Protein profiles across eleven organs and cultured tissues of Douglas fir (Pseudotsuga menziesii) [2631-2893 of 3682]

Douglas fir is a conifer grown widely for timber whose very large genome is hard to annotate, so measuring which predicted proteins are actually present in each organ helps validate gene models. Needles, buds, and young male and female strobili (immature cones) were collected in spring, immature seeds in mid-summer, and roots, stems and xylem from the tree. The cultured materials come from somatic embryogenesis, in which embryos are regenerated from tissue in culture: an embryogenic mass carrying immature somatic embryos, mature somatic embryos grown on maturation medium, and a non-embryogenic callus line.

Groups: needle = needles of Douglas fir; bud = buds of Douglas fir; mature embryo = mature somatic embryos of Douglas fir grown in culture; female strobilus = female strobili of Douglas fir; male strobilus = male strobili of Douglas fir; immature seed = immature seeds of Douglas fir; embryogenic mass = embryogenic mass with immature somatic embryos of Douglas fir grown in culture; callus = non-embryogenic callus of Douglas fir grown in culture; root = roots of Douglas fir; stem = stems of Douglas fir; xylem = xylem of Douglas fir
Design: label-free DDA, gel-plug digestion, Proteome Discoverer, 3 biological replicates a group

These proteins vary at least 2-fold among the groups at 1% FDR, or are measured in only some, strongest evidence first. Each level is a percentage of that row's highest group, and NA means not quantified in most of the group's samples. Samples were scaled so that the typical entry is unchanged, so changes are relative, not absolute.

gene_or_accession,protein,needle,bud,mature embryo,female strobilus,male strobilus,immature seed,embryogenic mass,callus,root,stem,xylem
PSME_00002552-RA,universal stress protein A-like protein,26,65,93,41,46,56,40,98,71,44,100
PSME_00021353-RA,probable apyrase 1,NA,18,15,29,100,14,34,NA,27,NA,NA
PSME_00016777-RA,16.9 kDa class I heat shock protein 1-like,NA,NA,13,NA,24,87,NA,NA,100,83,NA
PSME_00017177-RA,dynamin-related protein 3A,36,39,30,30,89,23,42,19,41,55,100
PSME_00052009-RA,truncated FRIGIDA-like protein 1,18,38,100,37,42,29,61,25,23,57,NA
PSME_00014443-RA,polyadenylate-binding protein RBP47B' isoform X1,23,100,75,41,56,19,67,56,36,48,46
PSME_00000791-RA,putative oxidoreductase C1F5.03c,100,33,45,22,45,NA,23,20,20,80,92
PSME_00028715-RA,"prohibitin-1, mitochondrial",59,28,20,21,36,20,100,91,43,52,29
PSME_00027493-RA,stem-specific protein TSJT1-like,36,15,25,16,14,100,13,39,18,19,NA
PSME_00014988-RA,UDP-glycosyltransferase 86A1,26,6,NA,35,21,6,5,9,7,43,100
PSME_00024977-RA,"succinate-semialdehyde dehydrogenase, mitochondrial isoform X2",39,31,55,19,31,60,31,100,58,71,60
PSME_00037658-RA,"50S ribosomal protein HLP, mitochondrial",NA,100,36,55,9,12,68,35,48,NA,NA
PSME_00003586-RA,"probable phosphoribosylformylglycinamidine synthase, chloroplastic/mitochondrial",49,24,83,45,22,75,75,100,14,45,19
PSME_00030246-RA,intron-binding protein aquarius isoform X1,38,73,100,50,7,NA,55,14,22,73,NA
PSME_00013572-RA,BAG family molecular chaperone regulator 1,NA,27,11,53,100,NA,5,9,78,NA,NA
PSME_00018317-RA,"protein TOC75-3, chloroplastic",100,57,77,69,25,41,62,10,19,33,NA
PSME_00030532-RA,long chain acyl-CoA synthetase 1 isoform X1,17,28,100,75,44,NA,NA,9,NA,13,NA
PSME_00025791-RA,"triosephosphate isomerase, chloroplastic",68,30,30,31,42,42,40,100,83,46,66
PSME_00019531-RA,LOW QUALITY PROTEIN: probable alkaline/neutral invertase D,10,20,19,19,12,20,48,100,36,13,NA
PSME_00007989-RA,"early light-induced protein 1, chloroplastic",NA,NA,6,100,NA,NA,NA,NA,NA,NA,NA
PSME_00020312-RA,phosphate metabolism protein 8-like,100,NA,NA,7,NA,NA,NA,5,NA,20,20
PSME_00027142-RA,aldo-keto reductase family 4 member C9,100,30,27,26,35,20,29,54,45,43,86
PSME_00000912-RA,"2-oxoisovalerate dehydrogenase subunit beta 1, mitochondrial isoform X1",29,NA,18,NA,12,NA,5,100,5,NA,NA
PSME_00055596-RA,glycine-rich RNA-binding protein 7-like,NA,14,39,67,64,64,100,99,51,76,56
PSME_00037307-RA,"ornithine aminotransferase, mitochondrial-like",8,18,18,16,17,100,36,100,14,30,21
PSME_00040085-RA,NADP-dependent D-sorbitol-6-phosphate dehydrogenase,18,23,38,50,19,66,84,100,45,24,22
PSME_00002466-RA,acetylornithine deacetylase-like,100,41,50,28,53,68,49,89,79,66,68
PSME_00050400-RA,dnaJ homolog subfamily B member 4,38,73,97,72,72,100,35,35,46,28,NA
PSME_00035254-RA,probable non-specific lipid-transfer protein 3,NA,28,41,100,7,NA,NA,NA,NA,NA,NA
PSME_00006661-RA,importin subunit alpha-2 isoform X1,NA,NA,4,4,100,NA,NA,NA,NA,NA,NA
PSME_00047906-RA,"ferredoxin--NADP reductase, putative",14,57,73,79,49,47,48,100,60,48,20
PSME_00023406-RA,protein STRICTOSIDINE SYNTHASE-LIKE 6,NA,40,73,8,92,NA,NA,80,21,8,100
PSME_00002333-RA,probable carboxylesterase 15,35,NA,5,5,NA,NA,7,100,7,NA,75
PSME_00021059-RA,"glucose-6-phosphate isomerase 1, chloroplastic",60,30,61,27,35,41,33,100,40,30,41
PSME_00017519-RA,importin-5,46,100,52,84,65,43,81,62,73,52,20
PSME_00015253-RA,26S proteasome non-ATPase regulatory subunit 13 homolog B,18,23,NA,NA,16,76,100,33,18,59,33
PSME_00025038-RA,abietadienol/abietadienal oxidase-like,NA,14,NA,100,17,NA,44,16,9,53,15
PSME_00033280-RA,"importin alpha, putative",61,94,82,54,78,35,41,29,81,65,100
PSME_00025239-RA,protein transport protein SEC23,NA,NA,89,8,50,33,100,24,NA,10,NA
PSME_00012360-RA,protein ENHANCED DOWNY MILDEW 2,NA,6,100,12,NA,NA,17,NA,NA,NA,NA
PSME_00025154-RA,mRNA turnover protein 4 homolog,NA,100,43,42,21,NA,36,11,21,NA,NA
PSME_00027711-RA,eukaryotic translation initiation factor 2 subunit beta isoform X1,52,39,17,77,57,47,20,23,100,28,NA
PSME_00025819-RA,dentin sialophosphoprotein-like isoform X3,NA,46,32,83,100,8,36,19,69,15,NA
PSME_00032843-RA,hexokinase-1-like,45,27,62,37,66,100,29,33,20,18,37
PSME_00043767-RA,not_annotated,24,7,59,10,NA,NA,NA,NA,100,85,NA
PSME_00020934-RA,hydroxyacylglutathione hydrolase cytoplasmic,41,44,66,33,26,21,37,100,50,47,26
PSME_00036654-RA,uncharacterized transmembrane protein DDB_G0289901,12,17,42,13,69,100,50,19,32,39,NA
PSME_00011170-RA,GDSL esterase/lipase At4g16230,NA,8,7,NA,9,100,37,4,NA,5,NA
PSME_00014571-RA,serine/threonine-protein phosphatase 5,52,54,64,48,39,18,43,28,100,69,70
PSME_00016794-RA,T-complex protein 1 subunit alpha,12,42,37,50,34,98,92,100,61,25,31
PSME_00030537-RA,"UPF0051 protein ABCI8, chloroplastic",100,18,18,45,NA,NA,NA,9,NA,32,NA
PSME_00001438-RA,proteasome subunit beta type-2-B,23,37,37,38,34,100,71,96,38,34,44
PSME_00004503-RA,probable bifunctional methylthioribulose-1-phosphate dehydratase/enolase-phosphatase E1 1,100,15,38,16,15,17,21,24,4,64,39
PSME_00030070-RA,beta-glucosidase 12-like isoform X2,15,7,NA,10,NA,NA,5,100,NA,5,NA
PSME_00002064-RA,small nuclear ribonucleoprotein Sm D1-like,18,100,76,56,12,52,61,46,14,NA,NA
PSME_00027902-RA,,74,10,NA,12,100,NA,62,NA,NA,10,NA
PSME_00043523-RA,"DCD domain protein, putative isoform 2",NA,25,66,36,31,NA,33,12,NA,31,100
PSME_00034908-RA,probable methyltransferase PMT26,28,14,15,51,7,NA,100,NA,11,13,20
PSME_00046482-RA,phosphoenolpyruvate carboxylase 4 isoform X2,23,12,71,67,26,100,25,NA,NA,49,NA
PSME_00041914-RA,"glycine--tRNA ligase 1, mitochondrial-like",100,38,50,36,28,77,49,77,49,50,12
PSME_00031972-RA,surfeit locus protein 1,NA,16,86,25,37,NA,60,100,21,66,94
PSME_00056457-RA,,29,49,48,75,100,28,59,37,46,29,46
PSME_00030232-RA,probable aquaporin PIP2-8,16,27,47,20,16,26,20,100,38,46,55
PSME_00011569-RA,ubiquitin thioesterase otubain-like,NA,NA,14,52,100,55,62,71,44,NA,93
PSME_00047800-RA,Nucleolar RNA-binding Nop10p family protein,12,100,40,45,28,17,4,42,28,20,7
PSME_00003498-RA,protein MEMO1 homolog,29,10,14,36,19,8,21,8,100,26,8
PSME_00018921-RA,"2-oxoglutarate dehydrogenase, mitochondrial",98,37,100,42,27,85,87,41,34,65,NA
PSME_00023822-RA,serine/threonine-protein kinase SAPK1 isoform X2,33,26,60,70,65,100,45,20,72,42,46
PSME_00012234-RA,vesicle-associated protein 4-1,NA,12,NA,8,NA,NA,NA,11,100,19,16
PSME_00023244-RA,short-chain dehydrogenase reductase 2a-like,100,10,NA,26,8,11,11,NA,NA,NA,NA
PSME_00018905-RA,jasmonate O-methyltransferase-like,100,6,NA,NA,10,NA,7,73,24,17,NA
PSME_00030404-RA,metacaspase-9 isoform X2,NA,NA,NA,6,100,NA,NA,NA,NA,NA,NA
PSME_00002246-RA,reticuline oxidase,4,7,17,3,NA,NA,100,20,25,8,7
PSME_00005462-RA,leucine-rich repeat extensin-like protein 5,87,100,51,61,68,16,51,72,57,52,8
PSME_00031100-RA,cyclic phosphodiesterase,NA,12,21,NA,23,81,14,100,96,9,17
PSME_00023645-RA,SUMO-activating enzyme subunit 2,38,61,91,35,35,88,100,32,44,28,15
PSME_00051846-RA,eukaryotic peptide chain release factor subunit 1-3,21,72,74,100,55,52,49,34,65,67,39
PSME_00047615-RA,phosphopantothenate--cysteine ligase 2,18,37,61,36,20,34,83,100,25,13,19
PSME_00008439-RA,"protein SLOW GREEN 1, chloroplastic",100,50,67,29,43,18,19,39,73,42,27
PSME_00000876-RA,Hematological and neurological expressed 1-like protein,NA,27,100,57,46,NA,37,22,3,3,NA
PSME_00012696-RA,heterogeneous nuclear ribonucleoprotein Q-like,19,90,100,35,33,12,80,68,21,32,NA
PSME_00010733-RA,trans-cinnamate 4-monooxygenase,38,54,11,80,57,27,13,22,61,100,45
PSME_00044858-RA,CBS domain-containing protein DDB_G0289609-like,85,54,89,41,25,82,20,100,37,78,70
PSME_00008217-RA,50S ribosomal protein L21,42,100,27,80,76,NA,68,56,68,21,30
PSME_00005179-RA,beta-glucosidase 44-like,NA,NA,100,NA,11,NA,14,33,15,NA,NA
PSME_00048919-RA,cleavage and polyadenylation specificity factor subunit 3-I isoform X2,NA,NA,63,NA,NA,NA,100,54,12,NA,NA
PSME_00006946-RA,caffeoyl-CoA O-methyltransferase,16,89,46,54,6,79,NA,8,NA,34,100
PSME_00020212-RA,guanylate-binding protein 5,34,100,68,79,11,48,19,NA,41,75,NA
PSME_00007301-RA,60S ribosomal protein L35a-3-like,63,100,88,89,22,58,58,24,72,19,NA
PSME_00033711-RA,"triosephosphate isomerase, chloroplastic",77,31,39,26,32,46,37,100,56,46,46
PSME_00000126-RA,methylmalonate-semialdehyde dehydrogenase,26,37,49,25,100,40,40,34,43,41,61
PSME_00043118-RA,not_annotated,15,44,67,30,11,100,29,21,23,24,38
PSME_00011968-RA,hemiasterlin resistant protein 1,NA,34,53,14,91,NA,97,20,42,100,87
PSME_00031103-RA,MA3 domain-containing protein isoform 1,24,15,100,41,100,43,69,44,71,26,NA
PSME_00027324-RA,alanine--tRNA ligase,64,47,84,48,21,27,32,100,35,56,94
PSME_00048671-RA,"Flavonol 4'-sulfotransferase, putative",NA,9,6,7,NA,NA,NA,NA,100,NA,NA
PSME_00027005-RA,transmembrane emp24 domain-containing protein p24delta3,NA,33,35,56,72,73,47,29,37,22,100
PSME_00010716-RA,acyl-CoA-binding domain-containing protein 4,NA,54,100,59,7,18,83,9,NA,NA,NA
PSME_00044712-RA,aarF domain-containing protein kinase 4,100,NA,10,13,NA,NA,NA,24,11,30,NA
PSME_00054411-RA,proteasome subunit alpha type-4,88,27,74,26,20,55,46,51,85,90,100
PSME_00033866-RA,Transmembrane nine 7 isoform 1,NA,13,26,13,19,43,100,NA,23,NA,NA
PSME_00032160-RA,rab proteins geranylgeranyltransferase component A 2 isoform X1,10,NA,56,NA,29,20,9,23,18,14,100
PSME_00046667-RA,peroxidase 21,4,NA,NA,NA,NA,NA,NA,100,4,NA,NA
PSME_00018806-RA,probable linoleate 9S-lipoxygenase 5 isoform X1,NA,NA,NA,NA,100,NA,NA,NA,NA,10,NA
PSME_00017977-RA,translation machinery-associated protein 22,44,100,27,71,92,36,35,38,90,64,58
CAS1_BOVIN,,100,56,6,19,29,47,31,44,33,46,22
PSME_00046222-RA,DEAD-box ATP-dependent RNA helicase 24-like,NA,100,79,32,28,NA,63,38,15,21,26
PSME_00043959-RA,Laccase/Diphenol oxidase family protein isoform 1,NA,6,NA,NA,100,NA,NA,NA,NA,NA,NA
PSME_00019428-RA,probable nucleolar protein 5-2,13,53,100,51,11,67,65,NA,18,NA,NA
PSME_00010984-RA,enhancer of mRNA-decapping protein 4,NA,12,100,23,31,45,69,51,16,31,15
PSME_00048091-RA,hydroquinone glucosyltransferase-like,98,27,NA,48,23,77,11,98,100,59,30
PSME_00039587-RA,ALG-2 interacting protein X,82,16,45,15,30,31,100,16,56,98,50
PSME_00036090-RA,importin subunit beta-1,100,26,15,14,26,58,73,79,95,55,NA
PSME_00043607-RA,"beta-amylase 1, chloroplastic-like",NA,13,NA,51,48,NA,NA,NA,22,100,18
PSME_00040312-RA,40S ribosomal protein S3-3-like,NA,NA,100,NA,NA,11,14,17,11,NA,NA
PSME_00008057-RA,"zeta-carotene desaturase, chloroplastic/chromoplastic",100,25,11,29,NA,7,11,7,6,17,NA
PSME_00004950-RA,Adenosine kinase 2,26,55,55,75,100,57,71,44,51,31,34
PSME_00042297-RA,"glutathione s-transferase, putative",59,NA,9,NA,NA,11,100,37,16,NA,NA
PSME_00029160-RA,eukaryotic translation initiation factor 1A,29,62,41,68,100,37,44,27,72,22,NA
PSME_00024263-RA,mucin-19-like isoform X2,18,96,100,47,63,11,52,47,18,57,NA
PSME_00048429-RA,magnesium-protoporphyrin IX monomethyl ester,100,17,26,69,NA,NA,5,NA,8,9,NA
PSME_00013360-RA,endoglucanase 3-like isoform X1,7,NA,NA,NA,NA,NA,8,100,36,60,NA
PSME_00014843-RA,SKP1-like protein 1A,17,51,14,38,45,61,85,37,100,48,49
PSME_00029376-RA,"lipoxygenase 6, chloroplastic",21,50,79,25,11,44,47,100,50,37,7
PSME_00007262-RA,bilirubin oxidase-like,NA,NA,7,NA,NA,NA,NA,100,26,NA,NA
PSME_00008453-RA,heat shock 70 kDa protein-like,76,31,31,69,100,44,26,26,30,53,62
PSME_00005810-RA,elongation factor 1-delta-like,26,57,51,53,62,75,100,72,68,26,52
PSME_00039263-RA,chalcone synthase 1,NA,NA,30,NA,NA,NA,4,NA,100,NA,NA
PSME_00028000-RA,thioredoxin H-type-like,20,71,26,55,94,100,82,92,67,46,66
PSME_00040644-RA,jasmonate O-methyltransferase-like,NA,NA,NA,NA,NA,NA,NA,100,10,NA,NA
PSME_00014451-RA,protein argonaute 2-like,20,30,100,56,NA,11,18,7,12,50,NA
PSME_00054033-RA,protein YLS9-like,NA,6,NA,NA,18,NA,NA,NA,100,NA,NA
PSME_00039135-RA,alpha-soluble NSF attachment protein-like,33,40,NA,8,46,21,100,79,87,50,11
PSME_00027585-RA,peroxisomal primary amine oxidase,100,5,4,8,9,6,7,14,7,10,NA
PSME_00017506-RA,branchpoint-bridging protein-like,96,82,93,91,100,NA,73,47,10,68,NA
PSME_00011131-RA,"acetolactate synthase 3, chloroplastic",97,100,75,49,NA,29,NA,12,33,NA,NA
PSME_00010930-RA,heat shock protein 70,100,63,81,9,30,13,61,50,20,14,NA
PSME_00031543-RA,40S ribosomal protein S2-2-like,23,23,4,100,4,NA,4,NA,29,22,7
PSME_00013056-RA,cleavage and polyadenylation specificity factor subunit 3-I,NA,10,61,15,NA,NA,100,73,12,NA,NA
PSME_00056370-RA,esterase/lipase/thioesterase family protein,55,26,NA,44,100,31,17,19,25,37,14
PSME_00009744-RA,protein TUNICAMYCIN INDUCED 1,NA,17,30,28,100,7,43,17,30,NA,NA
PSME_00040755-RA,"glyceraldehyde-3-phosphate dehydrogenase B, chloroplastic-like",NA,NA,NA,13,6,NA,NA,14,7,100,NA
PSME_00013307-RA,"translation initiation factor IF-2, chloroplastic-like",29,100,37,62,28,25,17,38,26,86,32
PSME_00044312-RA,beta-adaptin-like protein A,NA,98,57,37,34,33,100,19,69,26,42
PSME_00016010-RA,"phosphoserine aminotransferase 1, chloroplastic-like",75,48,30,41,75,29,23,46,47,39,100
PSME_00034384-RA,Isocitrate/isopropylmalate dehydrogenase family protein isoform 1,91,15,18,22,17,NA,22,100,11,43,11
PSME_00015294-RA,DNA-directed RNA polymerases I and III subunit RPAC1 isoform X1,NA,100,44,45,NA,NA,32,10,10,NA,NA
PSME_00044522-RA,GDSL esterase/lipase At5g62930 isoform X2,NA,21,22,6,100,62,78,66,91,23,76
PSME_00016739-RA,bifunctional protein FolD 2,46,100,42,65,90,60,86,73,95,56,21
PSME_00046404-RA,probable apyrase 2 isoform X2,NA,100,63,72,49,12,41,NA,9,26,NA
PSME_00049447-RA,"elongation factor 1-alpha, putative",17,35,100,42,29,47,62,39,11,18,NA
PSME_00020007-RA,haloacid dehalogenase-like hydrolase family protein,NA,6,NA,6,100,NA,NA,NA,7,NA,NA
PSME_00029479-RA,nephrocystin-3,8,77,49,100,45,NA,97,34,21,43,NA
PSME_00011723-RA,protein trichome birefringence-like 2,26,27,26,NA,100,NA,9,NA,13,NA,NA
PSME_00020553-RA,phenazine biosynthesis-like domain-containing protein 2 isoform X2,38,100,50,99,79,80,51,43,14,51,73
PSME_00038764-RA,uncharacterized acetyltransferase At3g50280-like,39,NA,NA,100,50,NA,7,NA,NA,NA,NA
PSME_00002681-RA,hydroquinone glucosyltransferase-like,NA,NA,NA,NA,NA,NA,NA,10,100,NA,NA
PSME_00018188-RA,"pyruvate dehydrogenase (acetyl-transferring) kinase, mitochondrial",NA,59,51,37,41,31,35,90,24,16,100
PSME_00029619-RA,poly(rC)-binding protein 1-like,36,100,46,58,31,36,42,28,27,43,22
PSME_00019009-RA,"LETM1 and EF-hand domain-containing protein 1, mitochondrial",40,63,11,57,63,23,62,94,100,50,NA
PSME_00055308-RA,dynamin-2A-like,40,86,34,83,100,43,46,22,57,50,28
PSME_00018679-RA,70 kDa peptidyl-prolyl isomerase-like isoform X1,33,40,100,46,18,38,47,40,29,21,NA
PSME_00031144-RA,senescence-associated carboxylesterase 101,100,NA,NA,NA,9,NA,NA,NA,10,NA,28
PSME_00002484-RA,pyrophosphate-dependent phosphofructokinase alpha subunit family protein,23,79,57,86,77,100,60,48,55,39,73
PSME_00026925-RA,ubiquitin-conjugating enzyme E2 36-like,43,100,24,74,97,NA,41,29,100,51,44
PSME_00044294-RA,60S acidic ribosomal protein P0-like,32,85,58,81,71,62,57,56,65,50,100
PSME_00052271-RA,7-deoxyloganetin glucosyltransferase-like,93,15,NA,100,11,NA,NA,NA,NA,18,NA
PSME_00028908-RA,"heat shock 22 kDa protein, mitochondrial isoform X1",NA,NA,7,NA,NA,NA,100,NA,NA,NA,NA
PSME_00054975-RA,"arogenate dehydratase 3, chloroplastic",100,50,20,87,37,NA,5,NA,85,NA,36
PSME_00006584-RA,dihydropyrimidine dehydrogenase,100,33,28,29,75,26,25,35,88,52,58
PSME_00055611-RA,delta(24)-sterol reductase,NA,16,62,NA,30,NA,100,13,23,15,NA
PSME_00013746-RA,Vesicle-associated membrane protein 726 isoform 2,30,62,50,66,81,51,83,30,100,39,97
PSME_00004980-RA,stem-specific protein TSJT1-like,NA,NA,100,NA,NA,39,12,18,15,NA,4
PSME_00013355-RA,"threonine--tRNA ligase, mitochondrial",34,19,61,50,25,85,100,18,17,15,NA
PSME_00047487-RA,14-3-3 protein 4,NA,8,8,11,23,100,59,35,9,NA,NA
PSME_00006761-RA,short-chain dehydrogenase reductase 2a-like isoform 1,NA,23,NA,100,90,NA,NA,NA,NA,NA,NA
PSME_00031877-RA,aldo-keto reductase family 4 member C9,NA,8,NA,NA,NA,NA,51,NA,100,NA,NA
PSME_00044050-RA,peptidyl-prolyl cis-trans isomerase,46,59,46,51,47,27,27,38,40,61,100
PSME_00028776-RA,,100,14,22,24,5,48,49,43,NA,38,NA
PSME_00001168-RA,3-isopropylmalate dehydratase large subunit,41,62,57,81,53,57,66,100,54,36,20
PSME_00008739-RA,not_annotated,NA,33,15,44,NA,NA,NA,NA,100,63,NA
PSME_00043108-RA,"eukaryotic translation elongation factor, putative",63,53,59,60,37,70,92,100,49,48,28
PSME_00055005-RA,DNA-directed RNA polymerases IV and V subunit 2,NA,NA,100,NA,10,10,15,NA,8,NA,43
PSME_00029779-RA,vacuolar-sorting receptor 3,27,54,62,56,73,100,69,60,72,49,74
PSME_00048726-RA,ABC transporter F family member 5,100,72,NA,83,7,NA,NA,NA,NA,NA,NA
PSME_00003062-RA,vicilin-like antimicrobial peptides 2-2,NA,10,NA,19,100,NA,10,NA,NA,NA,NA
PSME_00048971-RA,peroxidase 5-like,5,NA,93,NA,NA,NA,100,13,15,NA,NA
PSME_00041931-RA,heterogeneous nuclear ribonucleoprotein U-like protein 1 isoform X1,NA,31,100,36,25,91,100,92,44,53,NA
PSME_00044802-RA,not_annotated,23,NA,100,NA,32,83,NA,NA,NA,7,NA
PSME_00006612-RA,polypyrimidine tract-binding protein homolog 3-like isoform X1,38,100,81,66,31,33,72,70,37,53,41
PSME_00024750-RA,"quinolinate synthase, chloroplastic",10,20,66,28,84,NA,100,12,93,NA,NA
PSME_00032422-RA,calreticulin isoform X2,NA,28,32,36,100,NA,NA,NA,30,14,NA
PSME_00001771-RA,eukaryotic translation initiation factor 5A-3,25,75,34,47,53,45,71,42,100,43,38
PSME_00049304-RA,probable leucine-rich repeat receptor-like protein kinase At1g35710,12,35,NA,30,43,52,22,79,100,24,29
PSME_00021431-RA,macrophage migration inhibitory factor isoform X1,30,NA,100,NA,NA,NA,11,28,NA,NA,NA
PSME_00007961-RA,anther-specific proline-rich protein APG-like,17,15,73,11,100,NA,48,37,16,45,65
PSME_00015568-RA,4-coumarate--CoA ligase 2,53,43,24,63,100,60,52,32,64,44,23
PSME_00012704-RA,transmembrane emp24 domain-containing protein p24delta9,NA,43,15,46,63,100,35,18,25,35,54
PSME_00019617-RA,adipocyte plasma membrane-associated protein-like,NA,11,13,12,25,NA,NA,21,100,NA,NA
PSME_00001539-RA,signal recognition particle 54 kDa protein 2-like,53,100,65,77,83,60,52,32,56,59,12
PSME_00028723-RA,polyadenylate-binding protein 5,30,83,43,99,100,36,33,35,84,50,44
PSME_00004525-RA,LOW QUALITY PROTEIN: protein FAM184A,NA,15,22,14,100,15,15,17,19,29,25
PSME_00024021-RA,eukaryotic translation initiation factor 3 subunit L-like,10,8,3,24,5,100,92,33,12,16,NA
PSME_00024955-RA,BURP domain protein precursor,100,16,NA,9,22,32,30,33,44,56,10
PSME_00002769-RA,5-methyltetrahydropteroyltriglutamate--homocysteine methyltransferase 1-like,NA,NA,NA,NA,100,NA,NA,NA,8,NA,NA
PSME_00039272-RA,glutathione S-transferase F10-like,100,15,NA,55,86,29,NA,NA,17,27,91
PSME_00022497-RA,CBS domain-containing protein CBSCBSPB3,41,100,59,85,61,22,32,NA,24,67,31
PSME_00005464-RA,peroxiredoxin-2B-like,24,28,27,21,44,100,74,79,59,41,50
PSME_00000674-RA,beta-galactosidase 8,NA,NA,NA,NA,7,NA,NA,100,NA,NA,NA
PSME_00014481-RA,kinesin-13A-like,NA,100,34,47,17,16,59,NA,48,11,NA
PSME_00028205-RA,"single-stranded DNA-binding protein, mitochondrial-like isoform X1",21,NA,30,14,31,NA,68,74,44,38,100
PSME_00042629-RA,LOW QUALITY PROTEIN: probable nucleoredoxin 1,NA,NA,12,NA,NA,NA,NA,100,NA,NA,NA
PSME_00013198-RA,probable inactive serine/threonine-protein kinase scy1,24,41,34,33,83,11,35,36,100,22,33
PSME_00008135-RA,"elongation factor Tu, mitochondrial-like isoform X1",100,53,58,33,28,35,72,79,53,35,29
PSME_00020743-RA,3-phosphoshikimate 1-carboxyvinyltransferase 2,34,54,83,61,48,31,74,47,56,29,100
PSME_00022285-RA,,100,31,92,42,40,70,78,30,45,41,86
PSME_00013623-RA,"peroxidase 56-like, partial",NA,NA,NA,NA,NA,NA,6,100,NA,NA,NA
PSME_00051512-RA,coatomer subunit alpha-1,NA,17,56,100,29,NA,80,71,62,31,20
PSME_00011738-RA,"outer envelope protein 64, mitochondrial",47,48,90,13,39,NA,100,80,30,20,NA
PSME_00020935-RA,hydroxyacylglutathione hydrolase cytoplasmic,38,51,37,59,30,19,37,100,62,57,57
PSME_00008666-RA,peroxidase 72-like,11,NA,NA,NA,NA,31,NA,54,100,NA,NA
PSME_00037505-RA,translocon-associated protein subunit alpha-like,26,37,61,31,53,94,46,26,39,28,100
PSME_00010876-RA,probable prolyl 4-hydroxylase 4,19,29,25,47,100,NA,41,42,77,31,19
PSME_00018861-RA,T-complex protein 1 subunit theta-like,27,75,100,66,43,98,92,84,52,37,51
PSME_00056987-RA,G1-like protein,NA,7,NA,15,NA,NA,NA,NA,NA,100,NA
PSME_00034752-RA,protein phosphatase methylesterase 1 isoform X2,35,46,22,13,44,58,42,50,100,65,65
PSME_00017673-RA,serine racemase,23,31,NA,12,33,NA,37,100,51,10,NA
PSME_00029258-RA,"grpE protein homolog, mitochondrial-like isoform X2",80,98,100,80,69,NA,84,94,83,63,19
PSME_00049110-RA,4-coumarate--CoA ligase-like 10,NA,5,NA,13,61,NA,NA,NA,100,NA,NA
PSME_00006851-RA,probable linoleate 9S-lipoxygenase 5 isoform X1,100,11,3,14,NA,53,4,6,9,19,NA
PSME_00013486-RA,"ATP synthase subunit gamma, mitochondrial",38,22,24,68,41,43,67,94,100,46,60
PSME_00026098-RA,fimbrin-2,63,57,23,100,59,99,44,16,74,28,NA
PSME_00007376-RA,alpha carbonic anhydrase 7-like,NA,NA,25,NA,NA,66,17,100,40,NA,NA
PSME_00003192-RA,EH domain-containing protein 1,NA,100,16,NA,74,NA,14,NA,21,NA,NA
PSME_00001854-RA,"28 kDa ribonucleoprotein, chloroplastic isoform X2",22,NA,7,NA,NA,6,NA,100,NA,NA,NA
PSME_00049884-RA,protein SRG1,41,8,NA,NA,38,NA,NA,NA,84,NA,100
PSME_00002125-RA,187-kDa microtubule-associated protein AIR9 isoform X1,NA,16,100,12,37,NA,97,NA,12,NA,24
PSME_00017170-RA,probable aldo-keto reductase 1-like,99,45,48,36,7,42,59,100,66,56,21
PSME_00026992-RA,TPR repeat protein,36,38,NA,52,100,NA,11,NA,19,90,51
PSME_00024428-RA,E3 ubiquitin-protein ligase UPL2,36,96,49,89,65,28,58,35,65,53,100
PSME_00044558-RA,chromo domain-containing protein LHP1,NA,32,100,25,17,NA,23,28,29,9,NA
PSME_00003030-RA,"acyl-coenzyme A oxidase 3, peroxisomal-like",100,NA,NA,NA,NA,NA,4,NA,NA,NA,NA
PSME_00006766-RA,"acyl-coenzyme A thioesterase 9, mitochondrial",36,19,23,9,43,100,24,20,38,26,15
PSME_00028350-RA,protein TIC 100,100,42,52,86,42,NA,17,6,15,17,NA
PSME_00018130-RA,zinc finger protein 622 isoform X1,NA,33,100,28,17,NA,21,NA,21,NA,10
PSME_00036384-RA,DNA-directed RNA polymerases II and V subunit 8A-like,91,42,93,64,29,29,100,65,26,39,26
PSME_00034630-RA,signal recognition particle subunit SRP72,18,47,100,60,30,32,60,21,13,39,NA
PSME_00019403-RA,GDSL esterase/lipase At2g42990-like,NA,NA,NA,9,100,NA,NA,NA,NA,NA,NA
PSME_00002578-RA,protein transport protein Sec24-like At3g07100,12,46,37,55,36,72,100,23,27,20,18
PSME_00005413-RA,NPL4-like protein 1,37,25,26,25,79,34,32,33,36,27,100
PSME_00045501-RA,probable ribokinase isoform X1,34,NA,88,38,47,20,20,100,66,61,90
PSME_00020918-RA,syntaxin-61-like isoform X4,NA,NA,NA,NA,100,NA,NA,NA,12,NA,NA
PSME_00032525-RA,probable histone-arginine methyltransferase 1.3,17,45,61,45,27,48,100,21,32,25,38
PSME_00053409-RA,,95,64,82,84,93,NA,65,20,100,48,NA
PSME_00006963-RA,DNA (cytosine-5)-methyltransferase 1-like isoform X2,NA,6,100,10,NA,9,7,NA,NA,NA,NA
PSME_00036672-RA,putative amidase C869.01-like isoform X3,40,100,15,10,NA,NA,NA,45,NA,NA,15
PSME_00005834-RA,"translocase of chloroplast 34, chloroplastic",100,58,32,68,51,17,57,19,47,46,41
PSME_00033636-RA,60S ribosomal protein L18a,31,48,56,52,35,100,77,51,48,36,26
PSME_00008955-RA,indole-3-acetate O-methyltransferase 1-like,100,NA,NA,NA,NA,NA,NA,NA,NA,6,7
PSME_00034360-RA,histone H2A,NA,6,100,5,NA,20,NA,NA,NA,NA,17
PSME_00011338-RA,"stomatin-like protein 2, mitochondrial",66,55,47,28,40,47,49,100,41,58,76
PSME_00022398-RA,"cysteine desulfurase 2, chloroplastic",100,36,35,45,38,45,27,68,32,53,45
PSME_00050511-RA,eukaryotic translation initiation factor 3 subunit C,48,100,61,86,36,47,88,15,45,45,NA